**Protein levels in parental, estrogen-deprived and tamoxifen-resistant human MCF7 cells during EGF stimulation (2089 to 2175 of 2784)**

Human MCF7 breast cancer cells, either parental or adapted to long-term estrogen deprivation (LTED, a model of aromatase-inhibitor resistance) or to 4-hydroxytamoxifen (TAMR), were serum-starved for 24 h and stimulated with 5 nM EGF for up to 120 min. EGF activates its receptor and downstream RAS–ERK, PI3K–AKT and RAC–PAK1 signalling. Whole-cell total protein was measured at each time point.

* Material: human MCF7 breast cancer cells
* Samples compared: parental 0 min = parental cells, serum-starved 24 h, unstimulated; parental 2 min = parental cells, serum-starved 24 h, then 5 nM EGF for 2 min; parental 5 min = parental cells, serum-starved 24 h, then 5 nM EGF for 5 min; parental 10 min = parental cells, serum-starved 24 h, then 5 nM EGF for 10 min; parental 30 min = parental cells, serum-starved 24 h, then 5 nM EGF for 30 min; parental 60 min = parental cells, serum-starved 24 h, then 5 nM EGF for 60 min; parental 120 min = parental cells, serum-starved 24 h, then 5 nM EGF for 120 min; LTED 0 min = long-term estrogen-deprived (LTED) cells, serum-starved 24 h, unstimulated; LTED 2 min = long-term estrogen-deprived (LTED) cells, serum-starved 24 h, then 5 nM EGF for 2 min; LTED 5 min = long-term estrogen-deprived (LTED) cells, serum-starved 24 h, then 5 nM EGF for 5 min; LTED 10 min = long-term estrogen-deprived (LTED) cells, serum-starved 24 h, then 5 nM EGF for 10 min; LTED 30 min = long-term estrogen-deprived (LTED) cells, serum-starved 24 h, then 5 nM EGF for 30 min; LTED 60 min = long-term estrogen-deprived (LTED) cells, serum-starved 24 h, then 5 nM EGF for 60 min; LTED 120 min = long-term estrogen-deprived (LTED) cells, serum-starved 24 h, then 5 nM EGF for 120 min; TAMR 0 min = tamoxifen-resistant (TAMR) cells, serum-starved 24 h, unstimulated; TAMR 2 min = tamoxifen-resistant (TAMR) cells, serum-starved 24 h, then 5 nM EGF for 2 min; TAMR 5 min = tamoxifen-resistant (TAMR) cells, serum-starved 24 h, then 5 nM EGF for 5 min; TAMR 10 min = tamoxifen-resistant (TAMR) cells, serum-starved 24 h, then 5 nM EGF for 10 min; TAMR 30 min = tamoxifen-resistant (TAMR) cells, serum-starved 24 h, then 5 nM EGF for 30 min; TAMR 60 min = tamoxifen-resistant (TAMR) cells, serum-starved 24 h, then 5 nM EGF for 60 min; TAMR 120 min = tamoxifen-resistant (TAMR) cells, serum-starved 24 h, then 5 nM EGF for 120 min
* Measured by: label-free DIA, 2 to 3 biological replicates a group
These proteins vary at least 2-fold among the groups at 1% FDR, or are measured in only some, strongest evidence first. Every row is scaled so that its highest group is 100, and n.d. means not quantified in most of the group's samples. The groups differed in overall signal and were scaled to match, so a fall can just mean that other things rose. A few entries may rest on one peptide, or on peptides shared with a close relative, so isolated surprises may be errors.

| Symbol | Protein | parental 0 min | parental 2 min | parental 5 min | parental 10 min | parental 30 min | parental 60 min | parental 120 min | LTED 0 min | LTED 2 min | LTED 5 min | LTED 10 min | LTED 30 min | LTED 60 min | LTED 120 min | TAMR 0 min | TAMR 2 min | TAMR 5 min | TAMR 10 min | TAMR 30 min | TAMR 60 min | TAMR 120 min |
| --- | --- | --- | --- | --- | --- | --- | --- | --- | --- | --- | --- | --- | --- | --- | --- | --- | --- | --- | --- | --- | --- | --- |
| FAM118B | Protein FAM118B | 77 | 73 | 68 | 84 | 78 | 89 | 80 | 27 | 83 | 100 | 80 | 87 | 85 | 81 | 65 | 72 | 53 | 74 | 72 | 78 | 74 |
| CTH | Cystathionine gamma-lyase | 93 | 85 | 93 | 80 | 95 | 83 | 80 | n.d. | n.d. | n.d. | n.d. | n.d. | 100 | n.d. | n.d. | 53 | n.d. | 39 | 43 | 28 | 46 |
| CD99 | CD99 antigen | 89 | 91 | 90 | 98 | 97 | 78 | 100 | 76 | 65 | 84 | 88 | 76 | 75 | 83 | 62 | 51 | 52 | 55 | 36 | 27 | 39 |
| ENPP5 | Ectonucleotide pyrophosphatase/phosphodiesterase family member 5 | 86 | 85 | 100 | 80 | 87 | 96 | 87 | 48 | 37 | 43 | 52 | n.d. | 36 | 40 | 40 | 52 | 61 | n.d. | 56 | 50 | 53 |
| TRIM37 | E3 ubiquitin-protein ligase TRIM37 | 85 | 85 | 91 | 95 | 96 | 85 | 100 | 73 | 72 | 80 | 82 | 78 | 78 | 75 | 44 | 47 | 53 | 49 | 51 | 42 | 59 |
| DTX3 | Probable E3 ubiquitin-protein ligase DTX3 | 79 | 69 | 80 | 70 | 78 | 86 | 72 | 75 | 80 | 92 | 90 | 100 | 91 | 89 | 43 | 46 | 59 | 45 | 49 | 44 | 45 |
| HMGN1 | Non-histone chromosomal protein HMG-14 | 54 | 48 | 47 | 47 | 44 | 38 | 42 | 96 | 100 | 86 | 83 | 89 | 89 | 92 | 55 | 53 | 58 | 43 | 41 | 42 | 44 |
| CTSL | Procathepsin L | 47 | 48 | 46 | 47 | 47 | 48 | 42 | 50 | 50 | 49 | 49 | 55 | 49 | 43 | 75 | 89 | 100 | 64 | 73 | 77 | 63 |
| NRBF2 | Nuclear receptor-binding factor 2 | 94 | 92 | 91 | 85 | 100 | 90 | 91 | 50 | 41 | 44 | 42 | 40 | 42 | 46 | 46 | 45 | 59 | 43 | 41 | 48 | 37 |
| MAN2A2 | Alpha-mannosidase 2x | 41 | 46 | 47 | 59 | 56 | 49 | 58 | 74 | 97 | 95 | 99 | 97 | 95 | 100 | 48 | 49 | 58 | 43 | 48 | 46 | 59 |
| RMC1 | Regulator of MON1-CCZ1 complex | 72 | 76 | 82 | 69 | 76 | 78 | 78 | 90 | 86 | 94 | 93 | 100 | 96 | 89 | 49 | 62 | 52 | 63 | 65 | 62 | 62 |
| LGMN | Legumain | 76 | 73 | 78 | 82 | 85 | 75 | 73 | 100 | 99 | 86 | 87 | 86 | 85 | 84 | 50 | 52 | 65 | 48 | 51 | 48 | 49 |
| RCE1 | CAAX prenyl protease 2 | 97 | 84 | 91 | 95 | 100 | 95 | 97 | 62 | 55 | 54 | 47 | 52 | 57 | 48 | 75 | 97 | 98 | 98 | 99 | 98 | 90 |
| BOD1 | Biorientation of chromosomes in cell division protein 1 | 78 | 71 | 75 | 68 | 74 | 74 | 75 | 91 | 91 | 93 | 79 | 85 | 89 | 100 | 55 | 50 | 57 | 52 | 58 | 58 | 50 |
| SNU13 | NHP2-like protein 1 | 70 | 66 | 62 | 63 | 59 | 57 | 49 | 84 | 81 | 73 | 75 | 69 | 72 | 71 | 99 | 100 | 82 | 79 | 87 | 86 | 71 |
| FAM168A | Protein FAM168A | 95 | 88 | 100 | 86 | 88 | 94 | 88 | 56 | 38 | 44 | 47 | 55 | 44 | 50 | 40 | 46 | 56 | 41 | 30 | 39 | 30 |
| USP38 | Ubiquitin carboxyl-terminal hydrolase 38 | 83 | 75 | 83 | 75 | 73 | 73 | 78 | 100 | 80 | 89 | 96 | 89 | 90 | 91 | 56 | 43 | 69 | 44 | 49 | 53 | 48 |
| VHL | von Hippel-Lindau disease tumor suppressor | 58 | 62 | 52 | 70 | 63 | 63 | 60 | 89 | 87 | 100 | 90 | 90 | 90 | 96 | 67 | 48 | 49 | 46 | 44 | 40 | 50 |
| RAB19 | Ras-related protein Rab-19 | 81 | 78 | 67 | 97 | 86 | 83 | 100 | 74 | 62 | 83 | 83 | 67 | 60 | 73 | n.d. | 19 | n.d. | n.d. | n.d. | n.d. | n.d. |
| GDPD3 | Lysophospholipase D GDPD3 | 100 | 76 | 92 | 85 | 94 | 80 | 87 | 70 | 39 | 28 | 39 | 31 | 42 | 57 | n.d. | n.d. | n.d. | n.d. | n.d. | n.d. | n.d. |
| RFWD3 | E3 ubiquitin-protein ligase RFWD3 | 78 | 96 | 80 | 95 | 86 | 83 | 100 | n.d. | n.d. | 65 | n.d. | n.d. | n.d. | 23 | n.d. | n.d. | n.d. | n.d. | n.d. | n.d. | n.d. |
| JADE2 | E3 ubiquitin-protein ligase Jade-2 | 73 | 81 | 69 | 76 | 78 | 75 | 74 | 39 | 52 | 47 | 54 | 36 | 49 | 51 | 92 | 84 | 97 | 93 | 83 | 100 | 95 |
| UBE2T | Ubiquitin-conjugating enzyme E2 T | 100 | 93 | 88 | 87 | 87 | 98 | 93 | 67 | 64 | 67 | 66 | 64 | 69 | 68 | 60 | 57 | 50 | 55 | 59 | 59 | 56 |
| CHM | Rab proteins geranylgeranyltransferase component A 1 | 62 | 67 | 68 | 70 | 74 | 73 | 72 | 85 | 96 | 90 | 89 | 100 | 88 | 86 | 51 | 47 | 47 | 54 | 50 | 46 | 47 |
| CROCC | Rootletin | 53 | 59 | 56 | 51 | 61 | 48 | 54 | 100 | 22 | 69 | 69 | 71 | 60 | 69 | 52 | 45 | n.d. | 55 | 53 | 51 | 41 |
| TUG1 | Taurine up-regulated 1 protein | 42 | 40 | 45 | n.d. | 35 | 47 | 53 | 95 | 100 | 97 | 99 | 69 | 84 | 75 | n.d. | n.d. | n.d. | n.d. | 45 | n.d. | 40 |
| GEN1 | Flap endonuclease GEN homolog 1 | 86 | 100 | 92 | 90 | 78 | 79 | 94 | 84 | 73 | 65 | 66 | 60 | 57 | 72 | 35 | 46 | 43 | 45 | 50 | 45 | 41 |
| GTF2IRD1 | General transcription factor II-I repeat domain-containing protein 1 | 92 | 100 | 95 | 89 | 99 | 80 | 86 | 50 | n.d. | 30 | n.d. | 64 | n.d. | n.d. | 64 | 56 | 64 | 58 | 58 | 55 | 63 |
| SEZ6L2 | Seizure 6-like protein 2 | 90 | 99 | 95 | 100 | 96 | 90 | 87 | 56 | 49 | 55 | 53 | 52 | 47 | 50 | 44 | 51 | 62 | 56 | 58 | 62 | 55 |
| CRIPT | Cysteine-rich PDZ-binding protein | 89 | 95 | 96 | 100 | 98 | 81 | 97 | 74 | 81 | 84 | 82 | 83 | 70 | 80 | 49 | 42 | 56 | 44 | 45 | 36 | 48 |
| LIMD2 | LIM domain-containing protein 2 | 76 | 90 | 81 | 87 | 100 | 88 | 94 | 52 | n.d. | n.d. | n.d. | n.d. | 33 | 39 | 60 | 49 | 48 | 50 | 54 | 53 | 51 |
| NXT1 | NTF2-related export protein 1 | 99 | 97 | 91 | 90 | 100 | 100 | 97 | 66 | 58 | 55 | 50 | 67 | 50 | 57 | 60 | 69 | 55 | 66 | 64 | 66 | 65 |
| VPS13B | Intermembrane lipid transfer protein VPS13B | 48 | 48 | 56 | 51 | 59 | 53 | 53 | 83 | 95 | 97 | 99 | 100 | 96 | 93 | 59 | 56 | 68 | 59 | 57 | 50 | 63 |
| ZNF746 | Zinc finger protein 746 | 82 | 87 | 80 | 80 | 100 | 55 | 81 | n.d. | n.d. | n.d. | 22 | 36 | n.d. | 46 | 58 | 81 | 98 | 86 | 62 | 82 | 94 |
| FHIP1B | FHF complex subunit HOOK-interacting protein 1B | 64 | 61 | 65 | 58 | 72 | 67 | 65 | 31 | n.d. | 27 | 39 | 43 | 53 | 46 | 48 | 62 | 100 | 55 | 70 | 63 | 50 |
| AK6 | Adenylate kinase isoenzyme 6 | 82 | 71 | 82 | 75 | 82 | 86 | 76 | 54 | 52 | 57 | 58 | 52 | 53 | 49 | 78 | 87 | 81 | 96 | 93 | 100 | 89 |
| FOXP1 | Forkhead box protein P1 | 50 | 54 | 67 | 54 | 52 | 50 | 53 | 100 | 95 | 96 | 89 | 91 | 95 | 90 | 93 | 80 | 93 | 90 | 86 | 87 | 95 |
| RARA | Retinoic acid receptor alpha | 65 | 70 | 63 | 68 | 82 | 53 | 100 | 73 | 54 | 50 | 57 | 55 | 56 | 61 | 26 | 32 | 30 | 27 | 16 | n.d. | 29 |
| AIG1 | Androgen-induced gene 1 protein | 27 | n.d. | 39 | 30 | 29 | 35 | 36 | 85 | 69 | 65 | 75 | 88 | 82 | 74 | 83 | 83 | 85 | 89 | 91 | 91 | 100 |
| MINDY1 | Ubiquitin carboxyl-terminal hydrolase MINDY-1 | 61 | 48 | 66 | 51 | 60 | 36 | 52 | 100 | 88 | 78 | 94 | 95 | 90 | 99 | 33 | 27 | 50 | n.d. | n.d. | 83 | 29 |
| SDC1 | Syndecan-1 | 33 | 46 | 29 | 32 | n.d. | 37 | 26 | 58 | 68 | 82 | 92 | 100 | 73 | 68 | 75 | 55 | 41 | 64 | 78 | 61 | 67 |
| ADAM10 | Disintegrin and metalloproteinase domain-containing protein 10 | 49 | 56 | 51 | 54 | 57 | 55 | 55 | 83 | 69 | 85 | 84 | 84 | 80 | 79 | 79 | 84 | 100 | 91 | 83 | 83 | 91 |
| SEC62 | Translocation protein SEC62 | 92 | 96 | 88 | 93 | 87 | 81 | 95 | 58 | 52 | 56 | 55 | 52 | 46 | 48 | 100 | 97 | 100 | 95 | 86 | 94 | 100 |
| NR2F6 | Nuclear receptor subfamily 2 group F member 6 | 54 | 58 | 51 | 47 | 53 | 55 | 54 | 100 | 69 | 66 | 62 | 68 | 58 | 58 | 45 | 64 | 37 | 35 | 31 | 35 | 37 |
| PCTP | Phosphatidylcholine transfer protein | 48 | 47 | 42 | 51 | 45 | 52 | 50 | 97 | 99 | 100 | 79 | 83 | 85 | 87 | 72 | 66 | 62 | 81 | 75 | 75 | 68 |
| KLHL24 | Kelch-like protein 24 | 95 | 81 | 99 | n.d. | 100 | 100 | n.d. | n.d. | n.d. | 76 | 78 | 72 | n.d. | 56 | 33 | 41 | n.d. | 40 | 37 | 47 | 44 |
| DAP | Death-associated protein 1 | 53 | 55 | 52 | 53 | 48 | 44 | 48 | 100 | 97 | 80 | 86 | 81 | 75 | 80 | 78 | 63 | 59 | 73 | 63 | 70 | 61 |
| ZFHX3 | Zinc finger homeobox protein 3 | 45 | 48 | 43 | 50 | 42 | 42 | 50 | 84 | 92 | 90 | 96 | 91 | 92 | 100 | 55 | 58 | 61 | 54 | 52 | 51 | 57 |
| POMT2 | Protein O-mannosyl-transferase 2 | 80 | 95 | 97 | 86 | 100 | 94 | 97 | 50 | n.d. | n.d. | n.d. | 26 | n.d. | n.d. | 67 | 72 | 59 | 64 | 70 | 49 | 61 |
| EEF2KMT | Protein-lysine N-methyltransferase EEF2KMT | 79 | 80 | 81 | 84 | 73 | 64 | 75 | 91 | 96 | 80 | 85 | 79 | 100 | 86 | n.d. | 33 | 46 | n.d. | 42 | n.d. | 28 |
| SCAI | Protein SCAI | 68 | 78 | 75 | 80 | 76 | 82 | 80 | 63 | 44 | 52 | 54 | 61 | 59 | 49 | 94 | 95 | 99 | 97 | 99 | 95 | 100 |
| INPP5J | Phosphatidylinositol 4,5-bisphosphate 5-phosphatase A | n.d. | n.d. | n.d. | n.d. | n.d. | n.d. | n.d. | 35 | 23 | 32 | 39 | 36 | 32 | 49 | 73 | 45 | 100 | 88 | 89 | 77 | 90 |
| COL18A1 | Collagen alpha-1(XVIII) chain | 72 | 100 | 71 | 75 | 70 | 71 | 89 | 18 | n.d. | 34 | 32 | 38 | 41 | 9 | n.d. | n.d. | 39 | n.d. | 34 | n.d. | 41 |
| TRIM44 | Tripartite motif-containing protein 44 | 63 | 55 | 59 | 70 | 57 | 58 | 65 | 72 | 61 | 62 | 76 | 77 | 100 | 91 | n.d. | n.d. | 52 | n.d. | 25 | n.d. | 40 |
| GNB2 | Guanine nucleotide-binding protein G(I)/G(S)/G(T) subunit beta-2 | 62 | 66 | 62 | 67 | 69 | 68 | 63 | 85 | 97 | 90 | 93 | 100 | 96 | 78 | 46 | 52 | 66 | 56 | 57 | 56 | 53 |
| CCNDBP1 | Cyclin-D1-binding protein 1 | 59 | 63 | 60 | 66 | 56 | 61 | 73 | 90 | 100 | 97 | 95 | 95 | 100 | 98 | 42 | 51 | 63 | 52 | 49 | 55 | 46 |
| SMPD2 | Sphingomyelin phosphodiesterase 2 | 51 | 61 | 53 | 59 | 53 | 56 | 57 | 46 | 33 | 35 | 31 | 39 | 36 | 47 | 74 | 100 | 93 | 92 | 72 | 87 | 82 |
| TOP3B | DNA topoisomerase 3-beta-1 | 96 | 98 | 94 | 100 | 99 | 100 | 89 | 70 | 90 | 92 | 82 | 77 | 84 | 82 | 43 | 46 | 48 | 51 | 58 | 53 | 54 |
| PHF21A | PHD finger protein 21A | 100 | 92 | 80 | 84 | 92 | 92 | 89 | 46 | 46 | 51 | 37 | 45 | 62 | 46 | 51 | n.d. | n.d. | 54 | n.d. | n.d. | 43 |
| MROH1 | Maestro heat-like repeat-containing protein family member 1 | 53 | 57 | 56 | 52 | 53 | 60 | 56 | 95 | 91 | 94 | 95 | 100 | 97 | 89 | 46 | 45 | 48 | 49 | 57 | 52 | 55 |
| DNM3 | Dynamin-3 | 95 | 72 | 96 | 91 | 89 | 100 | 84 | n.d. | 52 | 41 | 42 | 66 | 46 | 35 | 64 | 39 | 84 | 60 | 69 | 65 | 56 |
| ATF7 | Cyclic AMP-dependent transcription factor ATF-7 | 73 | 80 | 68 | 67 | 94 | 73 | 74 | 87 | 91 | 90 | 92 | 76 | 100 | 97 | 46 | 29 | 43 | 52 | n.d. | n.d. | 48 |
| FCHSD1 | F-BAR and double SH3 domains protein 1 | 74 | 72 | 75 | 72 | 78 | 78 | 82 | 61 | 78 | 87 | 88 | 82 | 100 | 88 | 56 | 43 | 38 | 54 | 44 | 48 | 51 |
| SMDT1 | Essential MCU regulator, mitochondrial | 56 | 49 | 70 | 61 | 54 | 59 | 52 | 22 | 21 | 46 | 46 | 61 | 52 | 57 | 88 | 62 | 100 | 88 | 78 | 98 | 74 |
| ANAPC11 | Anaphase-promoting complex subunit 11 | 76 | 83 | 78 | 88 | 80 | 82 | 91 | 92 | 90 | 95 | 94 | 85 | 100 | 82 | 41 | 53 | 51 | 57 | 51 | 46 | 59 |
| RNF223 | RING finger protein 223 | 78 | 88 | 89 | 100 | 90 | 90 | 93 | n.d. | n.d. | n.d. | n.d. | n.d. | 62 | n.d. | n.d. | 59 | n.d. | n.d. | n.d. | n.d. | 34 |
| ACTMAP | Actin maturation protease | 58 | 56 | 65 | 59 | 58 | 57 | 63 | 79 | 85 | 100 | 94 | 87 | 93 | 99 | 58 | 55 | 49 | 57 | 59 | 44 | 60 |
| DDT | D-dopachrome decarboxylase | 53 | 51 | 51 | 47 | 47 | 40 | 48 | 84 | 100 | 73 | 79 | 71 | 79 | 70 | 41 | 48 | 46 | 45 | 51 | 47 | 40 |
| CHFR | E3 ubiquitin-protein ligase CHFR | 37 | 40 | 35 | 33 | 31 | 41 | 35 | 100 | 38 | 44 | 37 | 36 | 40 | 36 | 30 | 36 | 34 | 34 | 34 | 36 | 34 |
| SPAG1 | Sperm-associated antigen 1 | 48 | 50 | 58 | 50 | 55 | 52 | 59 | 73 | 80 | 95 | 97 | 100 | 92 | 82 | 63 | 69 | 60 | 64 | 70 | 67 | 68 |
| PIAS3 | E3 SUMO-protein ligase PIAS3 | 92 | 89 | 90 | 78 | 100 | 96 | 84 | 85 | 92 | 45 | 73 | 84 | 71 | 91 | n.d. | n.d. | 58 | 42 | 41 | 39 | 35 |
| HRAS | GTPase HRas | 52 | 49 | 54 | 36 | 48 | 42 | 43 | 100 | 83 | 88 | 99 | 73 | 97 | 88 | 38 | 54 | 47 | 52 | 49 | 46 | 39 |
| DNAJC25 | DnaJ homolog subfamily C member 25 | 40 | 45 | 47 | 40 | 36 | 46 | 47 | 32 | 45 | 45 | 40 | 37 | 36 | 49 | 73 | 82 | 100 | 72 | 64 | 82 | 74 |
| EIF4EBP1 | Eukaryotic translation initiation factor 4E-binding protein 1 | 68 | 41 | 42 | 36 | 33 | 42 | 33 | 93 | 100 | 87 | 74 | 95 | 94 | 88 | 97 | 79 | 81 | 61 | 75 | 71 | 82 |
| PIP4P1 | Type 1 phosphatidylinositol 4,5-bisphosphate 4-phosphatase | 58 | 63 | 49 | 56 | 56 | 64 | 60 | 88 | 86 | 100 | 96 | 97 | 97 | 95 | 52 | 69 | 64 | 68 | 66 | 62 | 75 |
| ATOH8 | Transcription factor ATOH8 | 61 | 52 | n.d. | 51 | 46 | 56 | 60 | n.d. | n.d. | n.d. | 86 | 100 | n.d. | n.d. | n.d. | 33 | n.d. | 36 | 28 | n.d. | n.d. |
| ANXA2 | Annexin A2 | 13 | 21 | 37 | 37 | 40 | 37 | 20 | 100 | 41 | 58 | 71 | 65 | 63 | 41 | 66 | 20 | 22 | 27 | 47 | 56 | 22 |
| IFT43 | Intraflagellar transport protein 43 homolog | 87 | 97 | 98 | 90 | 100 | 100 | 95 | 72 | 71 | 70 | 75 | 49 | 61 | 72 | n.d. | 32 | n.d. | 37 | n.d. | 40 | 36 |
| VCPKMT | Protein N-lysine methyltransferase METTL21D | 29 | 40 | 40 | 32 | 45 | 37 | 51 | 100 | 81 | 83 | 74 | 90 | 82 | 87 | 41 | 36 | 42 | 48 | 41 | 53 | 47 |
| RBM38 | RNA-binding protein 38 | 79 | 93 | 79 | 93 | 100 | 71 | 92 | 53 | 33 | 32 | 31 | 47 | 51 | 23 | 41 | 24 | 64 | 24 | 20 | 27 | 36 |
| COA8 | Cytochrome c oxidase assembly factor 8 | 75 | 73 | 65 | 64 | 79 | 66 | 81 | n.d. | n.d. | n.d. | n.d. | n.d. | n.d. | 32 | 64 | 69 | 100 | 63 | 69 | 60 | 54 |
| DSTYK | Dual serine/threonine and tyrosine protein kinase | 91 | 100 | 94 | 96 | 93 | 95 | 98 | 69 | 63 | 64 | 68 | 65 | 66 | 67 | 50 | 50 | 63 | 54 | 60 | 52 | 63 |
| FBH1 | F-box DNA helicase 1 | 54 | 60 | 57 | 65 | 59 | 55 | 59 | 87 | 90 | 100 | 91 | 97 | 91 | 92 | 48 | 52 | 61 | 52 | 48 | 44 | 44 |
| MGAT4A | Alpha-1,3-mannosyl-glycoprotein 4-beta-N-acetylglucosaminyltransferase A | 50 | 45 | 50 | 55 | 52 | 44 | 52 | 100 | 90 | 87 | 60 | 75 | 70 | 65 | 39 | 34 | 42 | 48 | 37 | 42 | 38 |
| ARSB | Arylsulfatase B | 100 | 98 | 96 | 96 | 96 | 94 | 80 | 22 | n.d. | n.d. | 26 | n.d. | n.d. | n.d. | 60 | 67 | 57 | 55 | 68 | 54 | n.d. |
| SESN2 | Sestrin-2 | 37 | 38 | 41 | 43 | 39 | 44 | 36 | 65 | 74 | 100 | 72 | 82 | 97 | 83 | 50 | 30 | n.d. | 39 | 35 | 50 | 40 |
| MMS22L | Protein MMS22-like | 49 | 56 | 52 | 55 | 53 | 59 | 50 | 89 | 100 | 89 | 77 | 96 | 94 | 90 | 60 | 60 | 60 | 65 | 67 | 60 | 58 |